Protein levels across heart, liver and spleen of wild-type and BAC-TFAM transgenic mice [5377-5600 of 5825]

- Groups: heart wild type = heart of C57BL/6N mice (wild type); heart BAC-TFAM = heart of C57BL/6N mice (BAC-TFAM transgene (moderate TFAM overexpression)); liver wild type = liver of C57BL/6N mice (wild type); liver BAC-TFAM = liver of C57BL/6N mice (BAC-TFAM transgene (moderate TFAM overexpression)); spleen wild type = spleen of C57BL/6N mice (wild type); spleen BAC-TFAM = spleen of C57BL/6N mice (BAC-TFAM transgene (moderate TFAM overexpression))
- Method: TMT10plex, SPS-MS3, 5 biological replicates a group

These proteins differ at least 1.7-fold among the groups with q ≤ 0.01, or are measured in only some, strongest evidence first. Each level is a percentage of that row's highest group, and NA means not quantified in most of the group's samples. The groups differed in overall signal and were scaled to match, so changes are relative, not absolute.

| gene name | description | heart wild type | heart BAC-TFAM | liver wild type | liver BAC-TFAM | spleen wild type | spleen BAC-TFAM |
| --- | --- | --- | --- | --- | --- | --- | --- |
| Adss2 | Adenylosuccinate synthetase isozyme 2 | NA | NA | 96 | 100 | 64 | 57 |
| Hnrnpd | Heterogeneous nuclear ribonucleoprotein D | 100 | 90 | 52 | 56 | 57 | 66 |
| Man2a1 | Alpha-mannosidase 2 | NA | NA | 100 | 90 | 34 | 34 |
| Med19 | Mediator of RNA polymerase II transcription subunit 19 | 95 | 100 | 57 | 44 | 72 | 74 |
| Lamp1 | Lysosome-associated membrane glycoprotein 1 | 40 | 67 | 100 | 88 | 46 | 49 |
| Naa15 | N-alpha-acetyltransferase 15, NatA auxiliary subunit | 94 | 100 | 93 | 89 | 53 | 52 |
| Gatad1 | GATA zinc finger domain-containing protein 1 | 50 | 57 | NA | NA | 83 | 100 |
| Exoc3l2 | Exocyst complex component 3-like 2 | NA | NA | 93 | 100 | 55 | 51 |
| Riox1 | Ribosomal oxygenase 1 | NA | NA | 55 | 55 | 100 | 96 |
| Uxs1 | UDP-glucuronic acid decarboxylase 1 | NA | NA | 56 | 47 | 100 | 94 |
| Tmem175 | Endosomal/lysosomal proton channel TMEM175 | NA | NA | 52 | 59 | 100 | 94 |
| Dazap1 | DAZ-associated protein 1 | 100 | 93 | 59 | 51 | 71 | 77 |
| Oard1 | ADP-ribose glycohydrolase OARD1 | 95 | 100 | 55 | 55 | 59 | 61 |
| Wdr48 | WD repeat-containing protein 48 | 53 | 50 | 70 | 65 | 100 | 99 |
| Tmco1 | Calcium load-activated calcium channel | NA | NA | 81 | 100 | 50 | 45 |
| Anxa6 | Annexin | 87 | 100 | 48 | 57 | 68 | 66 |
| Wdr73 | Integrator complex assembly factor WDR73 | NA | NA | 44 | 51 | 97 | 100 |
| H3-3a/H3-5 | Histone H3.3 | 100 | 47 | 54 | 49 | 36 | 41 |
| Rcn3 | Reticulocalbin-3 | 49 | 57 | 51 | 55 | 100 | 93 |
| Trmt11 | tRNA (guanine(10)-N(2))-methyltransferase TRMT11 | NA | NA | 36 | 42 | 100 | 74 |
| Fgg | Fibrinogen gamma chain | 56 | 100 | 40 | 42 | 35 | 37 |
| Nfkbib | NF-kappa-B inhibitor beta | 57 | 46 | 51 | 43 | 100 | 72 |
| Vps35l | VPS35 endosomal protein-sorting factor-like | 52 | 45 | 63 | 80 | 92 | 100 |
| Cep128 | Centrosomal protein of 128 kDa | 56 | 63 | NA | NA | 98 | 100 |
| Apoa1 | Apolipoprotein A-I | 100 | 89 | 88 | 74 | 51 | 46 |
| Sergef | Secretion-regulating guanine nucleotide exchange factor | NA | NA | 47 | 46 | 100 | 94 |
| Rpl17 | Large ribosomal subunit protein uL22 | 51 | 50 | 100 | 79 | 93 | 77 |
| Eef1d | Elongation factor 1-delta | 99 | 93 | 100 | 77 | 62 | 57 |
| Dtx3 | Probable E3 ubiquitin-protein ligase DTX3 | 96 | 100 | NA | NA | 48 | 53 |
| Psmb4 | Proteasome subunit beta type-4 | 90 | 100 | 70 | 72 | 52 | 48 |
| Bdp1 | Transcription factor TFIIIB component B'' homolog | 100 | 49 | NA | NA | 45 | 48 |
| Ttyh3 | Protein tweety homolog 3 | NA | NA | 56 | 42 | 91 | 100 |
| Scaf4 | SR-related and CTD-associated factor 4 | NA | NA | 100 | 91 | 49 | 39 |
| H1f10 | H1 histone family, member X | 100 | 99 | NA | NA | 55 | 58 |
| Rbms2 | RNA-binding motif, single-stranded-interacting protein 2 | 59 | 50 | 46 | 45 | 90 | 100 |
| Tfg | TFG protein | 68 | 75 | 100 | 95 | 56 | 56 |
| Wdr5 | WD repeat-containing protein 5 | 71 | 61 | 52 | 59 | 92 | 100 |
| Tmem51 | Transmembrane protein 51 | NA | NA | 100 | 59 | 37 | 39 |
| Thoc7 | THO complex subunit 7 homolog | NA | NA | 64 | 70 | 97 | 100 |
| Rab5a | Ras-related protein Rab-5A | 36 | 39 | 49 | 48 | 100 | 65 |
| Rpl18 | Large ribosomal subunit protein eL18 | 54 | 58 | 100 | 90 | 72 | 65 |
| Clic5 | Chloride intracellular channel protein 5 | 100 | 95 | NA | NA | 58 | 54 |
| Hmgn2 | Non-histone chromosomal protein HMG-17 | 83 | 69 | 73 | 100 | 40 | 47 |
| Snx33 | Sorting nexin-33 | NA | NA | 76 | 100 | 40 | 46 |
| Pde2a | cGMP-dependent 3',5'-cyclic phosphodiesterase | 62 | 54 | 78 | 100 | 71 | 71 |
| Lamp2 | Lysosome-associated membrane glycoprotein 2 | 45 | 51 | 99 | 100 | 63 | 67 |
| Khsrp | Far upstream element-binding protein 2 | 53 | 45 | 80 | 76 | 100 | 95 |
| Rps3 | Small ribosomal subunit protein uS3 | 80 | 92 | 88 | 100 | 57 | 58 |
| Tp53bp1 | TP53-binding protein 1 | 63 | 46 | NA | NA | 92 | 100 |
| Iars1 | Isoleucine--tRNA ligase, cytoplasmic | 57 | 55 | 98 | 85 | 100 | 99 |
| Skp1 | S-phase kinase-associated protein 1 | 100 | 96 | 56 | 49 | 94 | 91 |
| B3galt6 | Beta-1,3-galactosyltransferase 6 | NA | NA | 51 | 56 | 81 | 100 |
| Prps1 | Ribose-phosphate pyrophosphokinase 1 | 88 | 100 | 81 | 90 | 49 | 47 |
| Dennd5a | DENN domain-containing protein 5A | 51 | 58 | NA | NA | 85 | 100 |
| Arhgap23 | Rho GTPase-activating protein 23 | 69 | 47 | 50 | 49 | 100 | 88 |
| Diaph2 | Protein diaphanous homolog 2 | 54 | 71 | 91 | 100 | 68 | 71 |
| Ca2 | Carbonic anhydrase 2 | 78 | 100 | 50 | 75 | 47 | 50 |
| Cltc | Clathrin heavy chain 1 | 42 | 55 | 90 | 100 | 69 | 71 |
| Ewsr1 | RNA-binding protein EWS | 54 | 63 | 100 | 100 | 79 | 94 |
| Evi5l | Ecotropic viral integration site 5 like | 61 | 57 | NA | NA | 93 | 100 |
| Rusf1 | RUS family member 1 | NA | NA | 100 | 93 | 56 | 57 |
| Ppp3cb | Serine/threonine-protein phosphatase 2B catalytic subunit beta isoform | 58 | 64 | NA | NA | 95 | 100 |
| Olfml3 | Olfactomedin-like protein 3 | NA | NA | 42 | 54 | 100 | 75 |
| Tcea3 | Transcription elongation factor A protein 3 | 58 | 61 | 100 | 100 | NA | NA |
| Rcn1 | Reticulocalbin-1 | 100 | 98 | 58 | 59 | 93 | 86 |
| Cnst | Consortin | 100 | 87 | NA | NA | 54 | 53 |
| Phax | Phosphorylated adapter RNA export protein | NA | NA | 50 | 49 | 100 | 99 |
| Ppil2 | RING-type E3 ubiquitin-protein ligase PPIL2 | NA | NA | 66 | 69 | 100 | 100 |
| Ranbp1 | Ran-specific GTPase-activating protein | 100 | 100 | 80 | 76 | 64 | 54 |
| Tmem176b | Transmembrane protein 176B | NA | NA | 44 | 44 | 100 | 98 |
| Ighm | Immunoglobulin heavy constant mu | 72 | 58 | 57 | 51 | 100 | 71 |
| Hmgn3 | High mobility group nucleosome-binding domain-containing protein 3 | 100 | 71 | NA | NA | 52 | 40 |
| Tnc | Tenascin | NA | NA | 49 | 43 | 100 | 95 |
| Loxl2 | Lysyl oxidase homolog 2 | 100 | 81 | NA | NA | 60 | 48 |
| Arsa | Arylsulfatase A | 48 | 51 | NA | NA | 97 | 100 |
| Ube2s | Ubiquitin-conjugating enzyme E2 S | 55 | 50 | NA | NA | 94 | 100 |
| Tab2 | TGF-beta-activated kinase 1 and MAP3K7-binding protein 2 | 59 | 54 | 69 | 63 | 98 | 100 |
| Taf10 | Transcription initiation factor TFIID subunit 10 | NA | NA | 53 | 57 | 100 | 97 |
| Usp15 | Ubiquitin carboxyl-terminal hydrolase 15 | 97 | 100 | 82 | 96 | 53 | 52 |
| Fam98c | Family with sequence similarity 98, member C | 93 | 100 | 45 | 52 | 60 | 84 |
| Alas1 | 5-aminolevulinate synthase, non-specific, mitochondrial | 98 | 100 | 58 | 57 | NA | NA |
| Cd300lf | CMRF35-like molecule 1 | 48 | 41 | NA | NA | 100 | 95 |
| Nck2 | Cytoplasmic protein NCK2 | 47 | 48 | 71 | 64 | 100 | 97 |
| Psmd13 | 26S proteasome non-ATPase regulatory subunit 13 | 73 | 66 | 83 | 100 | 54 | 55 |
| Rpl23a | Large ribosomal subunit protein uL23 | 92 | 84 | 100 | 84 | 56 | 55 |
| Marcks | Myristoylated alanine-rich C-kinase substrate | 58 | 56 | 47 | 60 | 79 | 100 |
| Zfand2b | AN1-type zinc finger protein 2B | 54 | 52 | 100 | 85 | 77 | 70 |
| Rbmx | RNA-binding motif protein, X chromosome | 51 | 47 | 55 | 57 | 100 | 100 |
| Gabarapl2 | Gamma-aminobutyric acid receptor-associated protein-like 2 | 51 | 67 | NA | NA | 94 | 100 |
| Mif4gd | MIF4G domain-containing protein | NA | NA | 90 | 100 | 47 | 60 |
| Crmp1 | Dihydropyrimidinase-related protein 1 | 100 | 98 | NA | NA | 57 | 62 |
| Ppia | Peptidyl-prolyl cis-trans isomerase A | 100 | 62 | 76 | 64 | 51 | 45 |
| Itga3 | Integrin alpha-3 | 82 | 82 | 100 | 100 | 60 | 58 |
| Cbr1 | Carbonyl reductase [NADPH] 1 | 60 | 56 | 100 | 86 | 52 | 54 |
| Stab2 | Stabilin-2 | NA | NA | 47 | 68 | 93 | 100 |
| Napa | Alpha-soluble NSF attachment protein | 86 | 100 | 52 | 59 | 94 | 82 |
| Fer | Tyrosine-protein kinase Fer | 55 | 70 | 100 | 99 | 76 | 80 |
| Ap2b1 | AP-2 complex subunit beta | 56 | 67 | 99 | 100 | 51 | 54 |
| Pex16 | Peroxisomal membrane protein PEX16 | 68 | 63 | 100 | 80 | 51 | 45 |
| Wdr47 | WD repeat-containing protein 47 | 74 | 47 | NA | NA | 82 | 100 |
| Samd4b | Protein Smaug homolog 2 | 78 | 83 | 64 | 55 | 93 | 100 |
| B2m | Beta-2-microglobulin | 58 | 46 | 80 | 75 | 100 | 97 |
| Ggct | Gamma-glutamylcyclotransferase | 56 | 47 | 92 | 100 | 67 | 76 |
| Flt4 | Vascular endothelial growth factor receptor 3 | NA | NA | 45 | 49 | 100 | 94 |
| Prkaa2 | 5'-AMP-activated protein kinase catalytic subunit alpha-2 | 89 | 100 | 54 | 65 | NA | NA |
| Snrnp200 | U5 small nuclear ribonucleoprotein 200 kDa helicase | 57 | 57 | 98 | 100 | 83 | 83 |
| Edf1 | Endothelial differentiation-related factor 1 | 84 | 100 | 68 | 60 | 63 | 48 |
| Ubqln2 | Ubiquilin-2 | 57 | 59 | 100 | 88 | 88 | 92 |
| Slc14a1 | Urea transporter 1 | NA | NA | 84 | 100 | 60 | 52 |
| Psap | Prosaposin | 55 | 56 | 83 | 75 | 100 | 96 |
| Capn7 | Calpain-7 | NA | NA | 100 | 99 | 53 | 66 |
| Ppdpf | Pancreatic progenitor cell differentiation and proliferation factor | 48 | 53 | 100 | 93 | 71 | 79 |
| Cd5l | CD5 antigen-like | 76 | 55 | 96 | 100 | 96 | 81 |
| Rbp7 | Retinoid-binding protein 7 | 100 | 84 | 45 | 48 | NA | NA |
| Tle4/Tle2/Tle1 | Transducin-like enhancer protein 4 | NA | NA | 48 | 71 | 94 | 100 |
| Acsl3 | Fatty acid CoA ligase Acsl3 | NA | NA | 100 | 92 | 58 | 49 |
| Cetn3 | Centrin-3 | 61 | 77 | 80 | 100 | 56 | 56 |
| Wbp4 | WW domain-binding protein 4 | NA | NA | 50 | 52 | 83 | 100 |
| Wdr11 | WD repeat-containing protein 11 | NA | NA | 57 | 60 | 85 | 100 |
| Vps51 | Vacuolar protein sorting-associated protein 51 homolog | 100 | 99 | 62 | 54 | 97 | 97 |
| Mlec | Malectin | NA | NA | 100 | 86 | 67 | 57 |
| Hnrnpab | Heterogeneous nuclear ribonucleoprotein A/B | 80 | 97 | 58 | 55 | 100 | 86 |
| Smn1 | Survival motor neuron protein | 51 | 52 | 83 | 62 | 100 | 87 |
| Eif4b | Eukaryotic translation initiation factor 4B | 64 | 51 | 100 | 83 | 66 | 61 |
| Dgkh | Diacylglycerol kinase eta | NA | NA | 55 | 56 | 100 | 95 |
| Pten | Phosphatidylinositol 3,4,5-trisphosphate 3-phosphatase and dual-specificity protein phosphatase PTEN | NA | NA | 55 | 65 | 84 | 100 |
| Nf2 | Merlin | 100 | 89 | 63 | 56 | 70 | 76 |
| Efemp1 | EGF-containing fibulin-like extracellular matrix protein 1 | 65 | 56 | NA | NA | 100 | 90 |
| Aldh1a3 | Retinaldehyde dehydrogenase 3 | 56 | 61 | NA | NA | 100 | 97 |
| Rpl13 | Large ribosomal subunit protein eL13 | 100 | 83 | 91 | 69 | 62 | 54 |
| Ctla2b | Protein CTLA-2-beta | NA | NA | 55 | 59 | 100 | 98 |
| Vamp4 | Vesicle-associated membrane protein 4 | NA | NA | 51 | 54 | 100 | 98 |
| A0A0G2JEA5 |  | 100 | 85 | NA | NA | 56 | 69 |
| Osbpl9 | Oxysterol-binding protein-related protein 9 | 63 | 57 | 65 | 56 | 100 | 95 |
| Gusb | Beta-glucuronidase | NA | NA | 98 | 100 | 66 | 71 |
| Stx4 | Syntaxin-4 | 71 | 59 | 76 | 100 | 65 | 57 |
| Dipk2a | Divergent protein kinase domain 2A | 62 | 57 | 100 | 90 | NA | NA |
| Mov10 | Putative helicase MOV-10 | NA | NA | 100 | 98 | 64 | 64 |
| Hars2 | Histidine--tRNA ligase, mitochondrial | 79 | 100 | 69 | 77 | 57 | 64 |
| Itga9 | Integrin alpha-9 | NA | NA | 59 | 56 | 100 | 79 |
| Cdkn2c | Cyclin-dependent kinase 4 inhibitor C | 100 | 72 | 54 | 57 | 69 | 67 |
| Rnf25 | E3 ubiquitin-protein ligase RNF25 | 69 | 64 | 100 | 88 | 54 | 54 |
| Nubp1 | Cytosolic Fe-S cluster assembly factor NUBP1 | NA | NA | 100 | 88 | 57 | 53 |
| Hdac4 | Histone deacetylase 4 | 76 | 100 | 52 | 53 | 77 | 87 |
| Rwdd4 | RWD domain-containing protein 4 | NA | NA | 100 | 72 | 59 | 56 |
| Ss18 | Protein SSXT | NA | NA | 60 | 57 | 82 | 100 |
| Pex10 | Peroxisome biogenesis factor 10 | 91 | 100 | 55 | 62 | NA | NA |
| Hspa1a | Heat shock 70 kDa protein 1A | 58 | 65 | 100 | 93 | 57 | 57 |
| Ttc4 | Tetratricopeptide repeat protein 4 | 60 | 55 | 86 | 90 | 97 | 100 |
| Bpnt2 | Golgi-resident adenosine 3',5'-bisphosphate 3'-phosphatase | 69 | 55 | 64 | 57 | 96 | 100 |
| Rbm38 | RNA-binding protein 38 | 100 | 100 | NA | NA | 74 | 64 |
| Parp9 | Protein mono-ADP-ribosyltransferase PARP9 | NA | NA | 98 | 100 | 56 | 55 |
| Rap1gap2 | Rap1 GTPase-activating protein 2 | 94 | 100 | NA | NA | 61 | 57 |
| Acacb | Acetyl-CoA carboxylase 2 | 86 | 100 | 45 | 76 | NA | NA |
| Pcf11 | Pre-mRNA cleavage complex 2 protein Pcf11 | NA | NA | 71 | 64 | 100 | 93 |
| Gstm7 | Glutathione S-transferase Mu 7 | 85 | 100 | 57 | 62 | NA | NA |
| Col6a5 | Collagen alpha-5(VI) chain | NA | NA | 53 | 51 | 92 | 100 |
| Sirt3 | NAD-dependent protein deacetylase sirtuin-3 | 79 | 100 | 63 | 64 | NA | NA |
| Inmt | Indolethylamine N-methyltransferase | NA | NA | 48 | 100 | NA | NA |
| Baz2b | Bromodomain adjacent to zinc finger domain protein 2B | NA | NA | 100 | 83 | 72 | 78 |
| Hsd17b6 | 17-beta-hydroxysteroid dehydrogenase type 6 | NA | NA | 51 | 100 | NA | NA |
| Gm2a | Ganglioside GM2 activator | NA | NA | 98 | 100 | 65 | 63 |
| Mybphl | Myosin-binding protein H-like | 100 | 62 | NA | NA | NA | NA |
| Rab11fip1 | Rab11 family-interacting protein 1 | NA | NA | 67 | 61 | 100 | 84 |
| Cyp2c23 | Cytochrome P450 2C44 | NA | NA | 61 | 100 | NA | NA |
| Elovl2 | Very long chain fatty acid elongase 2 | NA | NA | 71 | 100 | NA | NA |
| Bnip3 | BCL2/adenovirus E1B 19 kDa protein-interacting protein 3 | 79 | 100 | 61 | 89 | NA | NA |
| Cpt1b | Carnitine O-palmitoyltransferase 1, muscle isoform | 69 | 100 | NA | NA | NA | NA |
| Sdf2l1 | Stromal cell-derived factor 2-like protein 1 | NA | NA | 60 | 62 | 94 | 100 |
| Cyp2f2 | Cytochrome P450 2F2 | NA | NA | 100 | 65 | NA | NA |
| Hpd | 4-hydroxyphenylpyruvate dioxygenase | NA | NA | 67 | 100 | NA | NA |
| Tmod4 | Tropomodulin-4 | 74 | 100 | NA | NA | NA | NA |
| Slpi | Antileukoproteinase | NA | NA | NA | NA | 100 | 71 |
| Pigr | Polymeric immunoglobulin receptor | NA | NA | 100 | 73 | NA | NA |
| Arf6 | ADP-ribosylation factor 6 | NA | NA | 81 | 100 | 61 | 76 |
| Ldhd | Probable D-lactate dehydrogenase, mitochondrial | 87 | 81 | 95 | 100 | NA | NA |
| Tymp | Thymidine phosphorylase | NA | NA | 76 | 100 | NA | NA |
| Slc22a30 | Solute carrier family 22, member 30 | NA | NA | 100 | 66 | NA | NA |
| Nppa | Natriuretic peptides A | 100 | 72 | NA | NA | NA | NA |
| Ugt3a2 | UDP-glucuronosyltransferase 3A2 | NA | NA | 72 | 100 | NA | NA |
| Vcan | Versican core protein | 100 | 80 | NA | NA | NA | NA |
| Synm | Synemin | 82 | 77 | NA | NA | 97 | 100 |
| Sash3 | SAM and SH3 domain-containing protein 3 | NA | NA | NA | NA | 78 | 100 |
| Jpt2 | Jupiter microtubule associated homolog 2 | NA | NA | 100 | 70 | 91 | 80 |
| Acp5 | Tartrate-resistant acid phosphatase type 5 | NA | NA | 100 | 100 | 87 | 80 |
| Hhatl | Protein-cysteine N-palmitoyltransferase HHAT-like protein | 79 | 100 | NA | NA | NA | NA |
| Rdh9 | Cis-retinol/androgen dehydrogenase type 3 | NA | NA | 70 | 100 | NA | NA |
| Prodh2 | Hydroxyproline dehydrogenase | NA | NA | 70 | 100 | NA | NA |
| Gys2 | Glycogen [starch] synthase, liver | NA | NA | 75 | 100 | NA | NA |
| Smyd1 | Histone-lysine N-methyltransferase Smyd1 | 81 | 100 | NA | NA | NA | NA |
| Ugt2a3 | UDP-glucuronosyltransferase 2A3 | NA | NA | 79 | 100 | NA | NA |
| Nt5c1a | Cytosolic 5'-nucleotidase 1A | 81 | 100 | NA | NA | NA | NA |
| Gck | Hexokinase-4 | NA | NA | 76 | 100 | NA | NA |
| Agxt | Alanine--glyoxylate aminotransferase | NA | NA | 72 | 100 | NA | NA |
| Mcpt8 | Mast cell protease 8 | NA | NA | NA | NA | 100 | 74 |
| Myl7 | Myosin regulatory light chain 2, atrial isoform | 100 | 78 | NA | NA | NA | NA |
| Myh7 | Myosin-7 | 76 | 100 | NA | NA | NA | NA |
| Bbox1 | Gamma-butyrobetaine dioxygenase | NA | NA | 77 | 100 | NA | NA |
| Aadat | Kynurenine/alpha-aminoadipate aminotransferase, mitochondrial | NA | NA | 100 | 80 | NA | NA |
| Popdc1 | Popeye domain-containing protein 1 | 100 | 79 | NA | NA | NA | NA |
| Akr1c20 | Akr1c20 protein | NA | NA | 76 | 100 | NA | NA |
| Upb1 | Beta-ureidopropionase | NA | NA | 79 | 100 | NA | NA |
| Amdhd1 | Probable imidazolonepropionase | NA | NA | 77 | 100 | NA | NA |
| Hamp2 | Hepcidin-2 | NA | NA | 78 | 100 | NA | NA |
| Was | Actin nucleation-promoting factor WAS | NA | NA | NA | NA | 85 | 100 |
| Gjb1 | Gap junction beta-1 protein | NA | NA | 82 | 100 | NA | NA |
| Cyp2c54 | Cytochrome P450 2C54 | NA | NA | 79 | 100 | NA | NA |
| Apobec2 | C->U-editing enzyme APOBEC-2 | 85 | 100 | NA | NA | NA | NA |
| Ca5a | Carbonic anhydrase 5A, mitochondrial | NA | NA | 79 | 100 | NA | NA |
| Cyp3a11 | Cytochrome P450 3A11 | NA | NA | 100 | 74 | NA | NA |
| Upp2 | Uridine phosphorylase 2 | NA | NA | 84 | 100 | NA | NA |
| Top2a | DNA topoisomerase 2-alpha | NA | NA | NA | NA | 100 | 83 |
| Cyp2c50 | Cytochrome P450 2C50 | NA | NA | 80 | 100 | NA | NA |
| Rdh7 | Retinol dehydrogenase 7 | NA | NA | 78 | 100 | NA | NA |
| Cyp2c29 | Cytochrome P450 2C29 | NA | NA | 100 | 76 | NA | NA |
| Aldh8a1 | 2-aminomuconic semialdehyde dehydrogenase | NA | NA | 80 | 100 | NA | NA |
| Slc27a2 | Long-chain fatty acid transport protein 2 | NA | NA | 82 | 100 | NA | NA |
| Gm4952 | Glycine N-acyltransferase-like protein | NA | NA | 79 | 100 | NA | NA |
| Mfge8 | Lactadherin | 92 | 93 | NA | NA | 100 | 80 |
| Fcrla | Fc receptor-like A | NA | NA | NA | NA | 82 | 100 |
| Aspg | 60 kDa lysophospholipase | NA | NA | 82 | 100 | NA | NA |
| Mup3 | Major urinary protein 3 | NA | NA | 81 | 100 | NA | NA |
| Ugt2b34 | UDP-glucuronosyltransferase | NA | NA | 81 | 100 | NA | NA |
| C2cd2 | C2 domain-containing protein 2 | NA | NA | 82 | 100 | NA | NA |